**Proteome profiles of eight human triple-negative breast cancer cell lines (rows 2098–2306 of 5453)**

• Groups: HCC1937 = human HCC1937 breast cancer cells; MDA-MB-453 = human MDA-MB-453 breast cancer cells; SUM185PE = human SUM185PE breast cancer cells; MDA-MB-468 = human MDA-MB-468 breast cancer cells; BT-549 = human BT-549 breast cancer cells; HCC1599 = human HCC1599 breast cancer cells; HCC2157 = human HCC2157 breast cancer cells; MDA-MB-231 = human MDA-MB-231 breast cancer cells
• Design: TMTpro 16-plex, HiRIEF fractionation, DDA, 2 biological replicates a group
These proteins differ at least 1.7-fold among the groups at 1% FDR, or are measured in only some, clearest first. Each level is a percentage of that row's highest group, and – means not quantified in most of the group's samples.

symbol,accession,protein,HCC1937,MDA-MB-453,SUM185PE,MDA-MB-468,BT-549,HCC1599,HCC2157,MDA-MB-231
XPO5,Q9HAV4,Exportin-5,52,50,31,68,71,100,96,67
TOR2A,Q5JU69,Torsin-2A,52,73,100,53,44,43,65,58
PBLD,P30039,Phenazine biosynthesis-like domain-containing protein,46,96,100,60,44,46,55,39
B3GAT3,O94766,Galactosylgalactosylxylosylprotein 3-beta-glucuronosyltransferase 3,57,58,99,55,100,36,64,54
MCC,ENSP00000421615.2,MCC regulator of WNT signaling pathway,85,100,38,76,34,47,47,53
TAP2,Q03519,Antigen peptide transporter 2,55,38,36,92,56,41,31,100
DLG1,ENSP00000499229.1,discs large MAGUK scaffold protein 1,63,69,30,30,54,32,33,100
FAM98C,Q17RN3,Protein FAM98C,58,100,72,42,36,43,35,51
RAB25,P57735,Ras-related protein Rab-25,45,37,83,48,30,100,82,34
NAGA,P17050,Alpha-N-acetylgalactosaminidase,43,52,100,32,31,40,69,37
SMPD1,ENSP00000436278.1,sphingomyelin phosphodiesterase 1,46,69,85,49,42,41,42,100
GPN2,ENSP00000363248.3,GPN-loop GTPase 2,84,76,67,37,87,69,86,100
RANGRF,Q9HD47,Ran guanine nucleotide release factor,58,45,67,75,100,43,28,82
JDP2,ENSP00000452769.1,Jun dimerization protein 2,88,100,86,63,29,34,32,53
SSX2IP,Q9Y2D8,Afadin- and alpha-actinin-binding protein,55,56,43,97,100,41,50,52
TRAPPC14,Q8WVR3,Trafficking protein particle complex subunit 14,38,47,100,42,43,38,52,43
PARP10,ENSP00000431620.1,poly(ADP-ribose) polymerase family member 10,100,83,38,57,52,64,67,54
ZSCAN20,P17040,Zinc finger and SCAN domain-containing protein 20,33,69,52,52,52,52,100,39
C6orf120,Q7Z4R8,UPF0669 protein C6orf120,60,62,99,57,79,63,32,100
PLXNA3,P51805,Plexin-A3,30,100,45,42,40,31,52,48
CTSL,ENSP00000504676.1,cathepsin L,95,32,46,40,100,52,46,65
TEAD1,P28347,Transcriptional enhancer factor TEF-1,57,36,56,61,55,56,74,100
LACC1,Q8IV20,Purine nucleoside phosphorylase LACC1,42,49,36,55,100,66,34,84
HOOK3,Q86VS8,Protein Hook homolog 3,71,42,100,41,66,41,30,46
LRP12,Q9Y561,Low-density lipoprotein receptor-related protein 12,38,35,41,37,100,54,46,56
E2F3,O00716,Transcription factor E2F3,61,68,35,100,100,93,64,89
ETFDH,ENSP00000507276.1,electron transfer flavoprotein dehydrogenase,61,56,89,62,78,40,100,49
PTMS,P20962,Parathymosin,100,49,52,24,81,52,37,31
CTSZ,Q9UBR2,Cathepsin Z,84,38,35,57,40,44,55,100
ECHDC3,Q96DC8,"Enoyl-CoA hydratase domain-containing protein 3, mitochondrial",51,36,36,53,33,61,100,40
MACF1,ENSP00000431179.3,microtubule actin crosslinking factor 1,58,39,42,70,100,51,42,69
SAAL1,Q96ER3,Protein SAAL1,58,100,46,53,46,94,63,97
RAB12,ENSP00000497886.1,"RAB12, member RAS oncogene family",54,30,54,100,62,41,49,61
UGGT2,Q9NYU1,UDP-glucose:glycoprotein glucosyltransferase 2,40,31,37,52,100,41,37,51
IL17RC,Q8NAC3,Interleukin-17 receptor C,42,87,57,38,41,67,100,44
RTEL1,Q9NZ71,Regulator of telomere elongation helicase 1,38,82,50,48,62,41,100,60
PYCR3,Q53H96,Pyrroline-5-carboxylate reductase 3,95,68,46,37,47,100,95,57
LPXN,O60711,Leupaxin,77,34,40,38,40,37,40,100
ESPN,B1AK53,Espin,67,100,53,39,34,54,36,37
LUC7L,Q9NQ29,Putative RNA-binding protein Luc7-like 1,66,100,61,28,22,45,17,46
CST1,P01037,Cystatin-SN,37,36,33,36,30,28,31,100
INF2,Q27J81,Inverted formin-2,94,53,46,100,51,40,46,84
SEZ6L2,Q6UXD5,Seizure 6-like protein 2,100,79,44,46,55,41,50,43
ICOSLG,O75144,ICOS ligand,49,75,73,77,41,100,44,39
DIAPH3,Q9NSV4,Protein diaphanous homolog 3,83,39,33,59,87,51,34,100
CCND1,P24385,G1/S-specific cyclin-D1,100,91,67,45,35,73,41,71
HDHD2,Q9H0R4,Haloacid dehalogenase-like hydrolase domain-containing protein 2,37,100,94,43,50,42,41,45
PKP3,Q9Y446,Plakophilin-3,82,100,46,84,31,92,98,45
MIPEP,Q99797,Mitochondrial intermediate peptidase,43,100,38,42,52,54,82,36
SSNA1,O43805,Microtubule nucleation factor SSNA1,33,100,28,31,49,58,46,30
ITGB4,P16144,Integrin beta-4,96,62,69,62,41,43,42,100
PHLDB1,Q86UU1,Pleckstrin homology-like domain family B member 1,66,100,55,53,52,35,52,61
TYRO3,ENSP00000454050.1,TYRO3 protein tyrosine kinase,53,59,37,55,99,100,82,47
BET1L,ENSP00000436205.1,Bet1 golgi vesicular membrane trafficking protein like,51,100,25,53,60,42,50,66
SKA1,Q96BD8,SKA complex subunit 1,53,56,28,79,100,73,62,85
DDX46,Q7L014,Probable ATP-dependent RNA helicase DDX46,43,40,37,33,37,53,100,31
GGCT,O75223,Gamma-glutamylcyclotransferase,69,90,100,74,41,60,58,45
STK25,O00506,Serine/threonine-protein kinase 25,36,73,100,55,51,57,72,69
USP22,Q9UPT9,Ubiquitin carboxyl-terminal hydrolase 22,35,37,34,44,56,42,100,50
HBP1,ENSP00000418017.1,HMG-box transcription factor 1,47,40,100,45,42,78,69,42
CRACD,ENSP00000444006.1,capping protein inhibiting regulator of actin dynamics,44,47,82,43,58,100,33,37
DPF1,ENSP00000416347.1,double PHD fingers 1,60,100,40,48,95,62,42,43
ANK2,ENSP00000499986.1,ankyrin 2,38,46,43,40,100,76,63,63
ZNF100,ENSP00000445201.3,zinc finger protein 100,46,86,100,41,41,42,50,51
RRAGD,Q9NQL2,Ras-related GTP-binding protein D,31,50,40,63,41,87,100,58
TXNRD2,ENSP00000383362.1,thioredoxin reductase 2,49,100,72,74,55,69,34,60
IDS,P22304,Iduronate 2-sulfatase,45,62,100,66,38,38,49,60
FOSL2,P15408,Fos-related antigen 2,86,48,68,97,83,55,28,100
CBLB,Q13191,E3 ubiquitin-protein ligase CBL-B,40,56,100,54,58,44,49,85
ASCC1,Q8N9N2,Activating signal cointegrator 1 complex subunit 1,44,52,42,56,45,41,100,37
TP73,O15350,Tumor protein p73,78,100,61,76,36,49,38,48
PRTFDC1,Q9NRG1,Phosphoribosyltransferase domain-containing protein 1,100,35,32,30,48,35,30,50
NCS1,P62166,Neuronal calcium sensor 1,40,29,47,46,87,100,56,37
RIDA,P52758,2-iminobutanoate/2-iminopropanoate deaminase,100,28,31,28,40,54,55,25
NUB1,Q9Y5A7,NEDD8 ultimate buster 1,57,57,47,53,41,49,49,100
ZFP64,Q9NTW7,Zinc finger protein 64,60,73,78,47,44,100,75,37
GPI,P06744,Glucose-6-phosphate isomerase,43,59,41,48,37,100,43,42
ERI1,Q8IV48,3'-5' exoribonuclease 1,60,42,49,72,100,42,44,63
GAMT,Q14353,Guanidinoacetate N-methyltransferase,48,100,50,37,38,44,54,71
DMTN,Q08495,Dematin,100,34,37,77,37,51,44,46
CORO1C,Q9ULV4,Coronin-1C,55,39,42,52,87,48,54,100
TESK1,Q15569,Dual specificity testis-specific protein kinase 1,46,100,81,92,44,50,64,40
PTPN6,P29350,Tyrosine-protein phosphatase non-receptor type 6,86,100,68,66,27,53,55,50
MCF2L,O15068,Guanine nucleotide exchange factor DBS,63,50,100,71,37,58,53,37
PLEKHH3,Q7Z736,Pleckstrin homology domain-containing family H member 3,80,79,81,58,78,100,50,39
HSD17B12,Q53GQ0,Very-long-chain 3-oxoacyl-CoA reductase,41,50,38,61,33,35,100,56
FXYD5,Q96DB9,FXYD domain-containing ion transport regulator 5,51,38,43,50,100,98,81,38
ZNF562,ENSP00000466039.1,zinc finger protein 562,100,83,62,35,54,49,48,63
TMX3,Q96JJ7,Protein disulfide-isomerase TMX3,37,67,74,52,100,43,74,62
CARMIL2,Q6F5E8,"Capping protein, Arp2/3 and myosin-I linker protein 2",100,36,54,38,91,42,35,39
ARHGAP23,Q9P227,Rho GTPase-activating protein 23,96,35,41,59,63,39,35,100
EEIG1,Q5T9C2,Early estrogen-induced gene 1 protein,57,50,100,51,44,41,48,41
ANP32E,Q9BTT0,Acidic leucine-rich nuclear phosphoprotein 32 family member E,36,33,30,38,41,100,62,32
RHOT2,Q8IXI1,Mitochondrial Rho GTPase 2,38,70,49,42,43,42,100,41
IBA57,Q5T440,"Iron-sulfur cluster assembly factor IBA57, mitochondrial",56,87,55,53,45,54,100,40
PMM2,O15305,Phosphomannomutase 2,53,55,100,36,41,51,30,42
CLMN,Q96JQ2,Calmin,73,68,80,60,39,56,100,43
LDHA,P00338,L-lactate dehydrogenase A chain,42,64,100,53,57,55,42,84
MID1,ENSP00000509730.1,midline 1,49,39,38,61,100,49,46,79
TRIM14,Q14142,Tripartite motif-containing protein 14,80,38,100,61,48,34,45,87
CARD6,Q9BX69,Caspase recruitment domain-containing protein 6,100,37,36,70,43,43,90,84
DNAJC7,ENSP00000501509.1,DnaJ heat shock protein family (Hsp40) member C7,90,34,40,47,48,100,37,61
ABCB8,Q9NUT2,Mitochondrial potassium channel ATP-binding subunit,37,39,40,41,40,32,100,39
ARMC9,ENSP00000507152.1,armadillo repeat containing 9,42,40,79,52,74,40,56,100
B2M,P61769,Beta-2-microglobulin,100,28,21,50,42,27,23,80
ARHGAP29,Q52LW3,Rho GTPase-activating protein 29,87,39,39,73,37,100,65,95
CCDC61,Q9Y6R9,Centrosomal protein CCDC61,37,49,28,41,100,33,31,77
TNFRSF21,O75509,Tumor necrosis factor receptor superfamily member 21,55,35,39,54,100,87,57,62
DDX60L,Q5H9U9,Probable ATP-dependent RNA helicase DDX60-like,82,27,23,37,27,31,24,100
NFKB2,Q00653,Nuclear factor NF-kappa-B p100 subunit,47,50,59,65,100,40,41,80
DGKQ,ENSP00000425862.1,diacylglycerol kinase theta,27,36,100,41,25,32,31,36
FAM107A,O95990,Actin-associated protein FAM107A,50,50,54,61,40,94,100,45
CTSA,ENSP00000504006.1,cathepsin A,51,49,100,47,36,50,67,67
ITGA6,P23229,Integrin alpha-6,33,47,31,40,45,31,58,100
TEDC2,Q7L2K0,Tubulin epsilon and delta complex protein 2,58,100,35,38,44,34,36,46
ENO2,P09104,Gamma-enolase,53,92,69,39,64,51,39,100
LPIN3,Q9BQK8,Phosphatidate phosphatase LPIN3,86,66,37,59,47,100,71,80
COQ7,Q99807,"NADPH-dependent 3-demethoxyubiquinone 3-hydroxylase, mitochondrial",36,100,74,51,46,68,79,46
OSBPL1A,Q9BXW6,Oxysterol-binding protein-related protein 1,100,43,41,79,61,62,97,62
ZNF649,ENSP00000468983.1,zinc finger protein 649,100,98,66,63,66,73,40,50
KIAA1549,Q9HCM3,UPF0606 protein KIAA1549,43,54,45,41,100,64,51,50
FN3K,Q9H479,Fructosamine-3-kinase,54,67,44,41,43,100,100,36
DYNC1LI2,O43237,Cytoplasmic dynein 1 light intermediate chain 2,100,67,75,61,55,42,53,54
CAMKMT,ENSP00000482360.1,calmodulin-lysine N-methyltransferase,42,57,43,62,41,100,40,44
ARB2A,Q8WUF8,Cotranscriptional regulator ARB2A,39,70,100,57,68,55,55,61
ATP6AP1,Q15904,V-type proton ATPase subunit S1,41,83,55,61,100,33,72,56
RMDN1,Q96DB5,Regulator of microtubule dynamics protein 1,77,72,54,33,34,100,95,40
MICA,Q29983,MHC class I polypeptide-related sequence A,100,45,37,50,84,44,46,50
ZC3H8,Q8N5P1,Zinc finger CCCH domain-containing protein 8,72,47,46,66,35,100,79,32
HFE,Q30201,Hereditary hemochromatosis protein,62,56,54,50,66,40,55,100
PLEKHA6,ENSP00000402046.1,pleckstrin homology domain containing A6,73,83,70,78,43,86,100,55
ARRB1,P49407,Beta-arrestin-1,52,71,100,68,32,45,100,65
SP140L,Q9H930,Nuclear body protein SP140-like protein,100,47,67,80,58,51,35,72
EPB41L2,O43491,Band 4.1-like protein 2,45,35,42,35,47,52,100,53
BAIAP2,Q9UQB8,BAR/IMD domain-containing adapter protein 2,100,50,59,62,31,62,57,60
GTF2I,ENSP00000509776.1,general transcription factor IIi,44,53,38,42,42,45,100,42
ACAA2,P42765,"3-ketoacyl-CoA thiolase, mitochondrial",93,39,60,89,86,69,100,69
STXBP6,Q8NFX7,Syntaxin-binding protein 6,100,48,50,21,20,25,26,52
NTHL1,P78549,Endonuclease III-like protein 1,41,70,49,70,36,74,100,31
FUT8,Q9BYC5,"Alpha-(1,6)-fucosyltransferase",44,94,51,36,48,28,35,100
LRCH4,O75427,Leucine-rich repeat and calponin homology domain-containing protein 4,52,42,100,61,51,56,52,66
DCAF12,Q5T6F0,DDB1- and CUL4-associated factor 12,37,43,38,37,38,57,100,42
PTRH2,Q9Y3E5,"Peptidyl-tRNA hydrolase 2, mitochondrial",49,75,39,48,38,87,87,100
STX4,Q12846,Syntaxin-4,100,47,31,43,68,34,35,44
CHPF,ENSP00000509104.1,chondroitin polymerizing factor,35,47,53,49,44,40,100,41
ATAD2,Q6PL18,ATPase family AAA domain-containing protein 2,48,100,33,41,44,80,40,46
HIBCH,Q6NVY1,"3-hydroxyisobutyryl-CoA hydrolase, mitochondrial",66,64,40,60,41,64,100,49
PPP2R2A,P63151,Serine/threonine-protein phosphatase 2A 55 kDa regulatory subunit B alpha isoform,42,40,63,38,100,47,54,50
WHR1,P49842,Winged helix repair factor 1,64,62,67,100,55,57,39,39
SYK,P43405,Tyrosine-protein kinase SYK,45,31,31,69,30,58,100,42
KMT2B,ENSP00000501283.1,lysine methyltransferase 2B,41,55,49,51,37,100,47,42
PLSCR1,O15162,Phospholipid scramblase 1,100,37,29,91,52,73,42,54
TYMS,P04818,Thymidylate synthase,70,43,31,97,100,59,49,81
FBXO3,Q9UK99,F-box only protein 3,54,58,42,100,40,83,44,56
GNG12,Q9UBI6,Guanine nucleotide-binding protein G(I)/G(S)/G(O) subunit gamma-12,70,44,50,67,100,34,35,67
UACA,Q9BZF9,Uveal autoantigen with coiled-coil domains and ankyrin repeats,100,34,55,39,33,40,27,71
PLPP2,ENSP00000466545.2,phospholipid phosphatase 2,30,32,35,35,43,51,100,31
NUDT12,Q9BQG2,NAD-capped RNA hydrolase NUDT12,38,68,100,59,53,49,61,47
RPRD2,Q5VT52,Regulation of nuclear pre-mRNA domain-containing protein 2,44,85,57,64,60,100,60,50
LUZP1,Q86V48,Leucine zipper protein 1,79,42,41,100,66,47,39,84
SH3BGRL2,Q9UJC5,SH3 domain-binding glutamic acid-rich-like protein 2,56,23,100,95,35,79,24,46
LAMA3,Q16787,Laminin subunit alpha-3,100,30,27,33,33,26,28,52
ZNF3,P17036,Zinc finger protein 3,40,59,55,48,42,89,100,39
TMEM248,Q9NWD8,Transmembrane protein 248,38,50,50,37,100,43,63,56
IRS1,P35568,Insulin receptor substrate 1,43,100,97,48,55,56,69,95
EPB41L4B,Q9H329,Band 4.1-like protein 4B,60,43,100,54,45,72,69,46
UCHL3,P15374,Ubiquitin carboxyl-terminal hydrolase isozyme L3,100,30,44,36,41,46,28,51
STAG1,Q8WVM7,Cohesin subunit SA-1,34,64,49,57,54,100,48,59
SRSF7,Q16629,Serine/arginine-rich splicing factor 7,42,42,47,52,36,62,100,36
UQCR10,Q9UDW1,Cytochrome b-c1 complex subunit 9,64,85,45,43,75,100,91,73
TPRG1L,Q5T0D9,Tumor protein p63-regulated gene 1-like protein,48,44,100,50,89,41,98,65
JUN,P05412,Transcription factor Jun,48,31,34,35,100,60,33,93
TPMT,P51580,Thiopurine S-methyltransferase,83,82,71,100,55,43,48,56
HECA,Q9UBI9,Headcase protein homolog,49,63,50,70,53,100,91,42
CCPG1,Q9ULG6,Cell cycle progression protein 1,62,53,100,74,72,43,52,94
ABCA2,Q9BZC7,ATP-binding cassette sub-family A member 2,49,97,100,46,32,40,52,42
ISCA1,Q9BUE6,"Iron-sulfur cluster assembly 1 homolog, mitochondrial",64,34,41,40,59,64,100,41
NMRK1,Q9NWW6,Nicotinamide riboside kinase 1,100,45,44,83,32,55,55,41
ACAT2,Q9BWD1,"Acetyl-CoA acetyltransferase, cytosolic",63,67,40,90,78,100,64,70
TYW3,Q6IPR3,tRNA wybutosine-synthesizing protein 3 homolog,63,69,36,75,100,52,60,65
STARD13,Q9Y3M8,StAR-related lipid transfer protein 13,75,53,47,85,100,44,50,78
CCDC66,ENSP00000401451.1,coiled-coil domain containing 66,38,43,100,81,36,99,54,53
SPTAN1,Q13813,"Spectrin alpha chain, non-erythrocytic 1",85,60,46,75,36,100,53,71
IGFBP6,P24592,Insulin-like growth factor-binding protein 6,100,41,31,31,26,25,26,35
SRGAP1,Q7Z6B7,SLIT-ROBO Rho GTPase-activating protein 1,73,38,57,64,100,39,45,69
CERS6,Q6ZMG9,Ceramide synthase 6,19,100,53,28,24,28,26,23
ITGA2,P17301,Integrin alpha-2,100,58,53,47,29,46,41,98
TCEAL3,Q969E4,Transcription elongation factor A protein-like 3,59,86,24,100,71,64,46,80
CYP2S1,Q96SQ9,Cytochrome P450 2S1,85,34,33,74,34,54,28,100
TIGD2,Q4W5G0,Tigger transposable element-derived protein 2,84,74,78,66,36,89,100,79
DHRSX,Q8N5I4,Polyprenol dehydrogenase,76,35,89,49,76,48,42,100
TXNRD1,Q16881,"Thioredoxin reductase 1, cytoplasmic",45,45,66,64,69,43,37,100
CNDP2,Q96KP4,Cytosolic non-specific dipeptidase,43,75,100,71,65,71,61,98
USP1,O94782,Ubiquitin carboxyl-terminal hydrolase 1,57,75,39,81,79,88,100,65
NHERF1,O14745,Na(+)/H(+) exchange regulatory cofactor NHE-RF1,48,100,61,54,31,44,53,33
TARS3,A2RTX5,"Threonine--tRNA ligase 2, cytoplasmic",36,56,50,38,36,50,100,38
USP14,P54578,Ubiquitin carboxyl-terminal hydrolase 14,80,40,58,100,65,87,57,64
FLRT2,O43155,Leucine-rich repeat transmembrane protein FLRT2,49,37,47,35,100,41,34,49
SH3BP1,Q9Y3L3,SH3 domain-binding protein 1,53,51,100,49,40,37,34,36
OSBPL6,Q9BZF3,Oxysterol-binding protein-related protein 6,36,100,37,60,80,46,43,64
MGA,Q8IWI9,MAX gene-associated protein,52,32,54,69,47,100,57,51
EPHX4,Q8IUS5,Epoxide hydrolase 4,41,35,34,46,41,42,100,59
TSPO,ENSP00000405685.1,translocator protein,26,37,57,33,41,39,100,37
NDUFB11,Q9NX14,"NADH dehydrogenase [ubiquinone] 1 beta subcomplex subunit 11, mitochondrial",38,80,46,60,56,74,100,57
PEX12,ENSP00000466894.2,peroxisomal biogenesis factor 12,69,100,38,60,49,91,73,76
HMGN3,Q15651,High mobility group nucleosome-binding domain-containing protein 3,100,57,21,64,42,66,46,29
E2F4,Q16254,Transcription factor E2F4,100,41,59,66,47,40,34,43
RABEP1,Q15276,Rab GTPase-binding effector protein 1,57,68,100,34,44,37,22,45
KIFC1,Q9BW19,Kinesin-like protein KIFC1,70,65,40,76,100,96,59,90